Metabolite levels in Plasmodium falciparum Dd2 trophozoite-infected red blood cells after brief ZY19489 or atovaquone treatment

Dd2 is a multidrug-resistant Plasmodium falciparum strain that carries a mutant form of the chloroquine resistance transporter PfCRT, a protein of the digestive vacuole membrane. Red blood cells infected with Dd2 trophozoites were magnetically purified and treated for 2.5 hours with ten times the IC50 of the triaminopyrimidine ZY19489, or of atovaquone, or left untreated. Atovaquone blocks the mitochondrial cytochrome bc1 complex and thereby stalls dihydroorotate dehydrogenase in pyrimidine synthesis. Metabolites were measured by targeted negative-mode LC-MS.

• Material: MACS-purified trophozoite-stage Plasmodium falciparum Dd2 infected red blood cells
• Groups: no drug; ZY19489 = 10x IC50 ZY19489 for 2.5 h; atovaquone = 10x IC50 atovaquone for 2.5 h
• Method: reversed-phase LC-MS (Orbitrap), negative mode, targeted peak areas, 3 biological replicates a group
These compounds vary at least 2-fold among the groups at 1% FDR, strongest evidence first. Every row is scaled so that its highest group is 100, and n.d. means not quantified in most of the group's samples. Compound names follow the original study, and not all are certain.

| compound | no drug | ZY19489 | atovaquone |
| --- | --- | --- | --- |
| N-Carbamoylaspartic acid | 3 | 2 | 100 |
| Dihydroorotic acid | 2 | 1 | 100 |
| Asp-Leu-His | 100 | 10 | 63 |
| Ser-Asp-Leu | 100 | 8 | 64 |
| Asp-Leu-Ser | 100 | 12 | 65 |
| Pro-Val-Asn-Phe | 100 | 11 | 64 |
| His-Val-Asp-Asp | 100 | 13 | 61 |
| dUMP | 37 | 100 | 4 |
| Pro-Glu | 100 | 15 | 67 |
| Pro-Glu-Glu | 100 | 15 | 64 |
| N-Acetylornithine | 100 | 18 | 71 |
| Pro-Glu-Glu-Lys | 100 | 16 | 60 |
| Val-Asp-Pro-Val-Asn-Phe | 100 | 16 | 60 |
| Pro-Asp | 100 | 23 | 72 |
| Pro-Thr-Thr | 100 | 14 | 70 |
| Val-Asp | 100 | 26 | 68 |
| Ser-Asp | 100 | 24 | 61 |
| cGMP | 100 | 13 | 67 |
| Aspartic acid | 100 | 82 | 39 |
| Acetyllysine | 100 | 32 | 80 |
| Asp-Ala-Leu | 100 | 21 | 50 |
| Orotidine 5'-monophosphate | 100 | 20 | 24 |
| Lysine | 90 | 38 | 100 |
| Fumaric acid | 50 | 42 | 100 |

Under atovaquone, N-carbamoylaspartate and dihydroorotate accumulated strongly, while orotidine 5'-monophosphate and dUMP downstream of the block fell. ZY19489 sharply reduced many haemoglobin-derived peptides, including Val-Asp-Pro-Val-Asn-Phe, Asp-Leu-His and Pro-Glu-Glu-Lys, consistent with impaired haemoglobin digestion, and dUMP peaked in this group. Extracts include the host red cell as well as the parasite.